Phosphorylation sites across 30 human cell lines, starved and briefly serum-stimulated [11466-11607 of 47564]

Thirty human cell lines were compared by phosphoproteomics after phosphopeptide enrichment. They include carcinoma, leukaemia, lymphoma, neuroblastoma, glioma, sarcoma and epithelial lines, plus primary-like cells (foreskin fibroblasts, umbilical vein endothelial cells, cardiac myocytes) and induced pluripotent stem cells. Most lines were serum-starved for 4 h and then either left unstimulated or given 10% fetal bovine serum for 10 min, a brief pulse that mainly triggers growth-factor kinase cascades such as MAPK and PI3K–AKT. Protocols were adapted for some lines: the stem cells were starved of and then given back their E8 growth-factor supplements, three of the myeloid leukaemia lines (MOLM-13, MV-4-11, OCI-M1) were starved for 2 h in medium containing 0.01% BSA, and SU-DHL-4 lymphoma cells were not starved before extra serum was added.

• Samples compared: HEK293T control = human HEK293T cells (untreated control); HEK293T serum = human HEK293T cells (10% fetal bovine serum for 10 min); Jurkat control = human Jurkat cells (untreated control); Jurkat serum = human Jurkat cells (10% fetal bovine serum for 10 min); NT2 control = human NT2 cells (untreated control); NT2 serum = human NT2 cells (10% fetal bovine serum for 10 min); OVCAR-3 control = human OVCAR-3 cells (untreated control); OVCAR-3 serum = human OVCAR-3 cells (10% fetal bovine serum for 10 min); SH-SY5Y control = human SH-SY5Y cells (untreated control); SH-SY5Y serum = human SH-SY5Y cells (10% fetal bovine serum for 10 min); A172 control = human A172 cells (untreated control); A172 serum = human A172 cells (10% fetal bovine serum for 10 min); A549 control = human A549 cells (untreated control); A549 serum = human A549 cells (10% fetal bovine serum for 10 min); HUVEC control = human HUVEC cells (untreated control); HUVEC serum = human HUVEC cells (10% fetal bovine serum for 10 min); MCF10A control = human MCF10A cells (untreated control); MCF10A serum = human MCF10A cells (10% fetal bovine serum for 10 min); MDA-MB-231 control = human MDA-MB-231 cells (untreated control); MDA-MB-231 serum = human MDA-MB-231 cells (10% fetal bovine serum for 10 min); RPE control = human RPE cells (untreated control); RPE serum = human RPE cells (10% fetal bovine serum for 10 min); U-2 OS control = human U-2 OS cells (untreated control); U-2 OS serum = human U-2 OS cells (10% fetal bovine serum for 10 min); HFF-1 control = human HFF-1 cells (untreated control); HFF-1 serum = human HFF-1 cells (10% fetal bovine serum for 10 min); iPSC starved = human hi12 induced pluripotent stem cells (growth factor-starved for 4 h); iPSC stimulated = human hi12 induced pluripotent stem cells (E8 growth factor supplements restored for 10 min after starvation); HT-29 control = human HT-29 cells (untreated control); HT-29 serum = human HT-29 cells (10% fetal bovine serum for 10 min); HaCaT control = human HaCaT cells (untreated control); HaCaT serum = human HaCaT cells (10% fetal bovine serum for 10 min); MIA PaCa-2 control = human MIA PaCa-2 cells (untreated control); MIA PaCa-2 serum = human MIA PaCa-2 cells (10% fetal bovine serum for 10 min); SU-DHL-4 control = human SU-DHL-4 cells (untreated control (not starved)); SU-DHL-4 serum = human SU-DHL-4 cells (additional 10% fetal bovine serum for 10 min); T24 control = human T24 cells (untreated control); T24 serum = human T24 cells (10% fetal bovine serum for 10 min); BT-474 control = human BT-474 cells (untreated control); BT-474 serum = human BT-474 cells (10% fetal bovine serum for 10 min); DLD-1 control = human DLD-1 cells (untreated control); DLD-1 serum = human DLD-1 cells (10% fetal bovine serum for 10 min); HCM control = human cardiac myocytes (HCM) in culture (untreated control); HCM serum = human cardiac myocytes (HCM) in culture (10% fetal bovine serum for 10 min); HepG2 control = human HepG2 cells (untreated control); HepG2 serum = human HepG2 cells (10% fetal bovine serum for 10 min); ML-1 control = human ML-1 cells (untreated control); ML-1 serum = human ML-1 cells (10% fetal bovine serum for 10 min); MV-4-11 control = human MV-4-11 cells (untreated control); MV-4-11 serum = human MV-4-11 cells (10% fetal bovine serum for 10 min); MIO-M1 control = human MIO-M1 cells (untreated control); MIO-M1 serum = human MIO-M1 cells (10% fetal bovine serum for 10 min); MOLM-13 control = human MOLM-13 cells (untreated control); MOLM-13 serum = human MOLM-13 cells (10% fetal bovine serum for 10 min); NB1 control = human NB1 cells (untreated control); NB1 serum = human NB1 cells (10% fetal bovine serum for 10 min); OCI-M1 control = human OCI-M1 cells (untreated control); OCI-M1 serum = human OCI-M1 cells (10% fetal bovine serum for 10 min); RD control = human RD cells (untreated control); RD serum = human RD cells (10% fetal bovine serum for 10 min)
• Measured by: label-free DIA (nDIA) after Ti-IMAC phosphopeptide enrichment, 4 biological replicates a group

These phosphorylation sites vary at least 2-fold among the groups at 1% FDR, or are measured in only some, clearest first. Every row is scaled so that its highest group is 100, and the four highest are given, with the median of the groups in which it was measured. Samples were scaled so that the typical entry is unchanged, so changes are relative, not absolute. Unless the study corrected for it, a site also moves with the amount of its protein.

gene name,residue,protein id,levels
TBC1D17,S29,Q9HA65,"HFF-1 control (100), HFF-1 serum (71), ML-1 control (55), HCM serum (50), median of 42 (9)"
TRIM2,T371,Q9C040,"A172 serum (100), iPSC stimulated (81), HFF-1 control (81), HFF-1 serum (64), median of 34 (13)"
ISCU,S20,Q9H1K1,"RPE control (100), HT-29 control (90), HT-29 serum (87), HUVEC control (87), median of 28 (30)"
CNK3/IPCEF1,S433,G9CGD6,"HepG2 serum (100), HepG2 control (69), MIO-M1 control (48), HFF-1 serum (38), median of 48 (16)"
KCNH2,S320,Q12809,"NB1 control (100), NB1 serum (88), SH-SY5Y control (37), SH-SY5Y serum (27), median of 10 (6)"
INF2,Y1079,Q27J81,"A172 control (100), DLD-1 serum (56), HUVEC serum (46), MOLM-13 serum (34), median of 48 (10)"
ZNF638,S299,Q14966,"MV-4-11 serum (100), MV-4-11 control (97), Jurkat control (28), HaCaT serum (20), median of 20 (4)"
BAZ1A,S1320,Q9NRL2,"HaCaT control (100), HEK293T control (100), SH-SY5Y control (94), T24 serum (51), median of 34 (11)"
WASHC4,S1157,Q2M389,"MCF10A serum (100), HFF-1 control (94), HFF-1 serum (65), HCM serum (65), median of 60 (24)"
ZNF292,S1159,O60281,"MOLM-13 serum (100), MIA PaCa-2 serum (80), OCI-M1 serum (80), MV-4-11 serum (80), median of 52 (37)"
PTPN13,S969,Q12923,"HFF-1 control (100), HFF-1 serum (62), HaCaT control (48), HaCaT serum (39), median of 48 (9)"
DPYSL3,S402,Q14195,"A172 serum (100), A172 control (97), RPE control (40), iPSC stimulated (39), median of 24 (13)"
PAN3,Y369,Q58A45,"SU-DHL-4 control (100), SU-DHL-4 serum (40), MV-4-11 control (39), MIA PaCa-2 serum (38), median of 52 (7)"
ZNF513,S253,Q8N8E2,"NB1 control (100), NB1 serum (100), SH-SY5Y control (95), SH-SY5Y serum (89), median of 54 (22)"
FBXO46,S240,Q6PJ61,"iPSC starved (100), OCI-M1 control (100), iPSC stimulated (100), OCI-M1 serum (94), median of 36 (38)"
IQGAP3,S1424,Q86VI3,"A172 serum (100), MDA-MB-231 serum (95), RPE serum (77), A549 serum (70), median of 58 (18)"
TAX1BP3,S2,O14907,"HFF-1 serum (100), A172 serum (65), HCM serum (59), HUVEC serum (58), median of 38 (14)"
AHNAK2,S3491,Q8IVF2,"HCM control (100), RPE control (85), HFF-1 control (57), HFF-1 serum (49), median of 18 (16)"
EP400,T3152,Q96L91,"NB1 control (100), SH-SY5Y control (93), DLD-1 control (89), SH-SY5Y serum (89), median of 44 (56)"
SRGAP2,S1013,O75044,"NB1 control (100), HCM control (97), MIO-M1 serum (91), MIO-M1 control (78), median of 40 (11)"
LIN54,S314,Q6MZP7,"SU-DHL-4 control (100), MV-4-11 control (99), MV-4-11 serum (98), Jurkat control (83), median of 60 (28)"
RAPGEF1,S307,Q13905,"HFF-1 control (100), MIO-M1 control (98), BT-474 control (95), BT-474 serum (79), median of 46 (21)"
PRKDC,S893,P78527,"MCF10A control (100), MCF10A serum (84), ML-1 serum (82), ML-1 control (76), median of 60 (12)"
PHF20,S590,Q9BVI0,"OCI-M1 control (100), OCI-M1 serum (96), HepG2 serum (92), DLD-1 control (90), median of 58 (21)"
ZNF318,S653,Q5VUA4,"SU-DHL-4 serum (100), SU-DHL-4 control (76), OCI-M1 control (20), OCI-M1 serum (19), median of 50 (3)"
IL16,S845,Q14005,"MV-4-11 control (100), MV-4-11 serum (86), SU-DHL-4 serum (22), MOLM-13 control (21), median of 14 (6)"
ATXN2,T660,Q99700,"OCI-M1 control (100), OCI-M1 serum (89), MIO-M1 control (40), Jurkat serum (25), median of 52 (9)"
L3MBTL3,S670,Q96JM7,"NT2 control (100), HEK293T serum (86), RD serum (85), RD control (79), median of 52 (28)"
FLII,S406,Q13045,"T24 control (100), HaCaT control (82), HaCaT serum (58), OVCAR-3 serum (47), median of 44 (16)"
NF1,S2188,P21359,"OVCAR-3 control (100), OVCAR-3 serum (79), HaCaT serum (74), HaCaT control (66), median of 48 (16)"
TSC2,S981,P49815,"BT-474 serum (100), BT-474 control (99), OVCAR-3 serum (81), OVCAR-3 control (59), median of 50 (22)"
LRP2,T4612,P98164,"OVCAR-3 control (100), OVCAR-3 serum (80), BT-474 control (51), BT-474 serum (44), median of 10 (7)"
TOR1AIP2,S120,Q8NFQ8,"OVCAR-3 serum (100), HaCaT serum (81), OVCAR-3 control (78), HaCaT control (77), median of 58 (17)"
CPEB4,S252,Q17RY0,"RPE control (100), A172 control (77), HepG2 control (74), A172 serum (64), median of 50 (11)"
SEC16A,S1368,O15027,"MV-4-11 serum (100), Jurkat control (98), MV-4-11 control (90), Jurkat serum (83), median of 50 (9)"
NOTCH2,S2081,Q04721,"HFF-1 control (100), HCM control (92), RPE control (90), T24 serum (75), median of 58 (16)"
BPTF,S2471,Q12830,"MDA-MB-231 control (100), MDA-MB-231 serum (92), iPSC starved (86), iPSC stimulated (79), median of 56 (41)"
CEP76,S83,Q8TAP6,"DLD-1 serum (100), MV-4-11 serum (74), Jurkat serum (71), MV-4-11 control (70), median of 60 (33)"
ARHGEF11,S245,O15085,"MCF10A serum (100), NB1 serum (66), T24 serum (59), HaCaT serum (51), median of 42 (13)"
HNRNPU,S59,Q00839,"U-2 OS serum (100), MOLM-13 serum (65), iPSC stimulated (65), NT2 serum (64), median of 60 (19)"
SPATS2,S190,Q86XZ4,"HUVEC control (100), HUVEC serum (67), HCM control (64), HCM serum (34), median of 32 (16)"
TRIM28,S752,Q13263,"OCI-M1 serum (100), OCI-M1 control (95), ML-1 control (69), iPSC starved (64), median of 60 (10)"
FHDC1,S1101,Q9C0D6,"iPSC stimulated (100), OVCAR-3 serum (98), iPSC starved (94), OVCAR-3 control (90), median of 16 (6)"
ERCC6,S1348,Q03468,"RPE control (100), RPE serum (45), MCF10A control (43), HaCaT control (40), median of 56 (12)"
MAPK8,T183,P45983,"BT-474 serum (100), U-2 OS serum (100), U-2 OS control (97), A172 serum (90), median of 40 (18)"
FAAP100,S667,Q0VG06,"MIO-M1 control (100), MIO-M1 serum (83), MV-4-11 serum (49), MV-4-11 control (48), median of 60 (14)"
MKI67,T1784,P46013,"DLD-1 control (100), DLD-1 serum (93), NB1 control (79), T24 control (78), median of 48 (18)"
TNS1,S1051,Q9HBL0,"HCM control (100), RPE control (70), RPE serum (57), MIO-M1 serum (53), median of 28 (9)"
BET1,S50,O15155,"HCM control (100), T24 serum (96), A549 serum (82), HFF-1 serum (81), median of 60 (23)"
EMSY,T207,Q7Z589,"T24 serum (100), OCI-M1 serum (100), OCI-M1 control (88), BT-474 serum (62), median of 44 (23)"
GAB1,S253,Q13480,"HCM control (100), HEK293T control (80), HCM serum (47), HepG2 control (29), median of 28 (7)"
GOLGA3,S22,Q08378,"HFF-1 control (100), MCF10A serum (81), HFF-1 serum (77), T24 control (53), median of 20 (13)"
KANK1,S881,Q14678,"MCF10A control (100), HepG2 serum (93), HepG2 control (89), MCF10A serum (73), median of 40 (8)"
EXO1,S598,Q9UQ84,"OCI-M1 serum (100), OCI-M1 control (99), MV-4-11 serum (57), HEK293T control (55), median of 52 (8)"
GMIP,S376,Q9P107,"OCI-M1 control (100), OCI-M1 serum (92), MV-4-11 control (71), MV-4-11 serum (39), median of 26 (9)"
TRO,S155,Q12816,"RPE control (100), RPE serum (95), HFF-1 control (89), HFF-1 serum (87), median of 38 (31)"
NUP88,S655,Q99567,"NT2 serum (100), MDA-MB-231 serum (89), MDA-MB-231 control (81), A549 serum (71), median of 56 (12)"
TNKS1BP1,S1476,Q9C0C2,"U-2 OS serum (100), A172 serum (76), iPSC stimulated (71), RPE serum (52), median of 38 (14)"
WDR4,S391,P57081,"SU-DHL-4 control (100), SU-DHL-4 serum (61), HaCaT serum (55), MIA PaCa-2 serum (55), median of 56 (13)"
DENND2B,S368,P78524,"OVCAR-3 control (100), OVCAR-3 serum (85), HaCaT control (61), SH-SY5Y control (43), median of 40 (7)"
PSMA5,T213,P28066,"HepG2 control (100), ML-1 control (74), HepG2 serum (69), HEK293T control (60), median of 46 (27)"
SCRIB,S1508,Q14160,"HEK293T control (100), HT-29 control (92), HT-29 serum (78), MIA PaCa-2 serum (72), median of 60 (18)"
INTS6,S150,Q9UL03,"MCF10A control (100), MCF10A serum (96), MOLM-13 serum (83), A549 control (80), median of 56 (19)"
MED1,S1482,Q15648,"BT-474 serum (100), BT-474 control (88), HepG2 serum (51), HepG2 control (50), median of 34 (17)"
AP2M1,T156,Q96CW1,"RPE control (100), A172 control (87), HCM control (82), RPE serum (80), median of 60 (24)"
SEC16A,S1441,O15027,"BT-474 serum (100), BT-474 control (78), HepG2 serum (70), MOLM-13 control (61), median of 26 (13)"
ZDHHC8,S627,Q9ULC8,"ML-1 control (100), HFF-1 control (84), HCM control (77), ML-1 serum (66), median of 48 (15)"
MEPCE,S152,Q7L2J0,"HT-29 serum (100), MV-4-11 control (81), MIO-M1 serum (77), MV-4-11 serum (76), median of 60 (16)"
UBE4A,S940,Q14139,"SU-DHL-4 control (100), SU-DHL-4 serum (82), OCI-M1 serum (60), OCI-M1 control (60), median of 38 (9)"
SOS1,S1275,Q07889,"OCI-M1 serum (100), OCI-M1 control (83), HepG2 serum (76), HepG2 control (71), median of 60 (15)"
AHCTF1,S1513,Q8WYP5,"A172 serum (100), A172 control (87), U-2 OS serum (47), U-2 OS control (46), median of 60 (16)"
HAUS5,S71,O94927,"OCI-M1 serum (100), OCI-M1 control (86), OVCAR-3 control (81), DLD-1 control (77), median of 60 (36)"
TMEM63A,S739,O94886,"BT-474 serum (100), BT-474 control (83), MDA-MB-231 serum (74), MCF10A control (70), median of 60 (17)"
CEP131,S208,Q9UPN4,"T24 control (100), U-2 OS control (61), HEK293T control (47), T24 serum (39), median of 44 (15)"
INO80D,S232,Q53TQ3,"NT2 control (100), NT2 serum (71), HepG2 serum (66), iPSC starved (65), median of 60 (24)"
HNRNPH3,S298,P31942,"SU-DHL-4 control (100), SU-DHL-4 serum (86), Jurkat control (27), Jurkat serum (21), median of 60 (8)"
ARHGAP5,S765,Q13017,"MIA PaCa-2 serum (100), MIA PaCa-2 control (88), DLD-1 serum (86), MCF10A serum (75), median of 56 (20)"
DYRK1A,S748,Q13627,"Jurkat serum (100), NB1 control (99), Jurkat control (87), HepG2 control (85), median of 52 (31)"
NHERF1,S162,O14745,"A172 serum (100), HepG2 serum (93), A172 control (86), NT2 control (62), median of 32 (22)"
CTNNA1,S44,P35221,"HUVEC serum (100), HUVEC control (89), OVCAR-3 control (66), OVCAR-3 serum (50), median of 46 (25)"
TNS3,S901,Q68CZ2,"RPE control (100), MIO-M1 control (64), RPE serum (63), HepG2 serum (55), median of 52 (18)"
CASKIN2,S396,Q8WXE0,"NB1 serum (100), HFF-1 control (95), HCM serum (86), NB1 control (85), median of 44 (39)"
CDK5RAP2,S1020,Q96SN8,"OVCAR-3 control (100), Jurkat serum (90), OCI-M1 control (86), OVCAR-3 serum (75), median of 42 (17)"
IL17RA,S629,Q96F46,"DLD-1 control (100), HCM control (97), HaCaT control (96), DLD-1 serum (82), median of 58 (24)"
PPFIBP1,S636,Q86W92,"OVCAR-3 control (100), HCM control (56), HUVEC control (55), HFF-1 control (47), median of 56 (10)"
GATA4,S406,P43694,"HCM serum (100), HCM control (84), NB1 serum (77), SH-SY5Y serum (77), median of 22 (24)"
METTL3,S219,Q86U44,"iPSC stimulated (100), MDA-MB-231 serum (97), SU-DHL-4 serum (86), HepG2 serum (84), median of 60 (42)"
TANC1,S207,Q9C0D5,"HUVEC control (100), HUVEC serum (75), MCF10A control (60), HCM control (52), median of 52 (22)"
DYNC1H1,S1230,Q14204,"MCF10A control (100), MCF10A serum (75), ML-1 control (41), ML-1 serum (33), median of 60 (5)"
ARHGAP6,S754,O43182,"HCM control (100), HFF-1 control (78), HCM serum (62), HFF-1 serum (32), median of 22 (12)"
ZNF784,T37,Q8NCA9,"MV-4-11 serum (100), MV-4-11 control (94), MOLM-13 control (86), HepG2 serum (86), median of 52 (9)"
MYO5B,S1644,Q9ULV0,"BT-474 serum (100), DLD-1 serum (90), BT-474 control (83), HaCaT serum (64), median of 30 (15)"
APC,S2473,P25054,"U-2 OS control (100), A549 control (83), A549 serum (69), U-2 OS serum (67), median of 32 (20)"
RICTOR,S1177,Q6R327,"HUVEC serum (100), HUVEC control (91), iPSC stimulated (68), A172 serum (59), median of 54 (12)"
MYO9B,S1261,Q13459,"HCM control (100), HCM serum (93), HFF-1 control (75), MIO-M1 control (68), median of 60 (25)"
RB1CC1,S624,Q8TDY2,"RPE control (100), A549 control (99), RPE serum (87), HFF-1 control (86), median of 60 (24)"
MED14,S1112,O60244,"MOLM-13 control (100), MOLM-13 serum (98), SH-SY5Y control (74), MV-4-11 serum (63), median of 54 (8)"
ZNF609,T722,O15014,"NT2 control (100), iPSC starved (98), iPSC stimulated (98), SH-SY5Y control (96), median of 58 (30)"
CCAR2,S681,Q8N163,"MOLM-13 serum (100), MOLM-13 control (89), MV-4-11 serum (66), MV-4-11 control (55), median of 54 (10)"
SAMD4A,S447,Q9UPU9,"OVCAR-3 serum (100), OVCAR-3 control (99), U-2 OS control (81), RD serum (75), median of 32 (6)"
SMARCAD1,S127,Q9H4L7,"Jurkat control (100), Jurkat serum (99), iPSC stimulated (85), MOLM-13 serum (61), median of 42 (11)"
CEP85,S623,Q6P2H3,"MIO-M1 control (100), T24 control (82), MIO-M1 serum (74), HepG2 serum (62), median of 48 (13)"
CLSPN,S720,Q9HAW4,"MV-4-11 serum (100), Jurkat control (95), MV-4-11 control (87), Jurkat serum (80), median of 42 (20)"
SH3BP4,S296,Q9P0V3,"RPE control (100), HepG2 serum (70), HCM control (64), HepG2 control (59), median of 50 (18)"
ACTN1,S348,P12814,"HFF-1 control (100), HFF-1 serum (99), HUVEC control (76), iPSC starved (55), median of 46 (18)"
BRD1,S128,O95696,"Jurkat control (100), Jurkat serum (92), NT2 control (84), SH-SY5Y control (81), median of 60 (34)"
KATNIP,S368,O60303,"HFF-1 serum (100), HCM serum (71), RPE serum (69), HFF-1 control (63), median of 58 (15)"
MAP3K1,S242,Q13233,"NB1 control (100), NB1 serum (58), SH-SY5Y serum (51), SH-SY5Y control (50), median of 30 (8)"
IWS1,S261,Q96ST2,"NT2 serum (100), SU-DHL-4 serum (98), MOLM-13 control (82), MIA PaCa-2 control (77), median of 60 (11)"
ZNF687,S242,Q8N1G0,"HT-29 serum (100), HT-29 control (98), HepG2 control (77), HepG2 serum (76), median of 60 (19)"
ESF1,S614,Q9H501,"HepG2 serum (100), HepG2 control (88), A549 serum (62), A549 control (46), median of 28 (11)"
BRD2,S37,P25440,"MIO-M1 serum (100), DLD-1 serum (87), MCF10A serum (68), BT-474 serum (56), median of 10 (51)"
PHF20L1,S395,A8MW92,"Jurkat control (100), MV-4-11 serum (79), MOLM-13 serum (73), SH-SY5Y serum (73), median of 34 (22)"
PEX16,S158,Q9Y5Y5,"HaCaT control (100), HaCaT serum (84), A172 serum (54), A172 control (52), median of 60 (11)"
MKI67,T1991,P46013,"MOLM-13 control (100), HaCaT control (93), MOLM-13 serum (74), DLD-1 control (68), median of 50 (10)"
GPATCH8,S653,Q9UKJ3,"MIA PaCa-2 control (100), MIA PaCa-2 serum (91), SU-DHL-4 serum (90), SU-DHL-4 control (72), median of 20 (23)"
MKI67,T1298,P46013,"DLD-1 control (100), DLD-1 serum (97), NB1 control (92), HaCaT control (77), median of 46 (21)"
HSP90AB1,S391,P08238,"SH-SY5Y control (100), SH-SY5Y serum (93), A549 control (42), A549 serum (39), median of 12 (11)"
MAST2,S209,Q6P0Q8,"HCM serum (100), U-2 OS serum (65), HFF-1 serum (62), RPE serum (44), median of 60 (8)"
CIZ1,T244,Q9ULV3,"BT-474 control (100), BT-474 serum (92), MIO-M1 control (49), MOLM-13 control (49), median of 60 (16)"
SH3BP4,S251,Q9P0V3,"HFF-1 control (100), RPE control (79), A172 control (60), A172 serum (51), median of 46 (10)"
TLN2,S646,Q9Y4G6,"HepG2 control (100), HFF-1 serum (93), HepG2 serum (82), HFF-1 control (73), median of 38 (25)"
PCNX3,T599,Q9H6A9,"HUVEC control (100), HFF-1 control (85), RPE control (78), HUVEC serum (72), median of 44 (21)"
TAF6L,S589,Q9Y6J9,"SU-DHL-4 serum (100), SU-DHL-4 control (99), HEK293T control (39), HaCaT control (35), median of 36 (13)"
ITPKB,S204,P27987,"SU-DHL-4 serum (100), SU-DHL-4 control (93), BT-474 serum (50), BT-474 control (48), median of 50 (13)"
MAP3K9,T565,P80192,"HFF-1 control (100), HFF-1 serum (33), A549 control (17), Jurkat control (17), median of 16 (11)"
CLIP3,S402,Q96DZ5,"HFF-1 control (100), NB1 control (67), NB1 serum (56), A172 control (54), median of 26 (18)"
ABCF1,S109,Q8NE71,"Jurkat control (100), Jurkat serum (92), OCI-M1 control (87), OCI-M1 serum (85), median of 58 (32)"
SERBP1,S330,Q8NC51,"RPE serum (100), HEK293T serum (84), HCM serum (68), HaCaT serum (64), median of 60 (14)"
TAGLN2,T180,P37802,"HUVEC control (100), HUVEC serum (96), A172 control (76), A172 serum (66), median of 58 (8)"
RPL27,S86,P61353,"HUVEC serum (100), HUVEC control (84), MOLM-13 control (63), SU-DHL-4 control (55), median of 34 (20)"
ZC3HC1,S335,Q86WB0,"NT2 control (100), HEK293T control (88), SH-SY5Y control (77), MIA PaCa-2 control (75), median of 60 (16)"
ANXA2,Y30,P07355,"MCF10A serum (100), HaCaT serum (72), OVCAR-3 serum (61), U-2 OS serum (58), median of 32 (12)"
PLEKHF1,S227,Q96S99,"OVCAR-3 serum (100), OVCAR-3 control (78), Jurkat serum (40), Jurkat control (33), median of 60 (10)"
LYSMD2,S5,Q8IV50,"HUVEC control (100), HUVEC serum (87), T24 control (87), A549 control (80), median of 58 (15)"
TJP1,T1167,Q07157,"iPSC starved (100), HUVEC control (71), NT2 control (69), iPSC stimulated (68), median of 50 (21)"
USP13,S630,Q92995,"Jurkat serum (100), SU-DHL-4 serum (97), A172 control (62), A172 serum (58), median of 32 (16)"
TFE3,S548,P19532,"HFF-1 serum (100), RPE serum (55), HCM serum (53), MIO-M1 serum (51), median of 60 (11)"
GSK3A,S2,P49840,"SU-DHL-4 control (100), SU-DHL-4 serum (90), MIA PaCa-2 control (61), Jurkat control (58), median of 28 (9)"
ARHGAP21,T1702,Q5T5U3,"MIO-M1 control (100), HCM control (70), NB1 control (68), HFF-1 control (58), median of 44 (17)"
PHKA1,S985,P46020,"ML-1 serum (100), ML-1 control (88), MIO-M1 serum (57), HaCaT serum (51), median of 50 (24)"
ZNF516,T930,Q92618,"MV-4-11 control (100), MV-4-11 serum (98), HepG2 serum (64), HepG2 control (61), median of 60 (19)"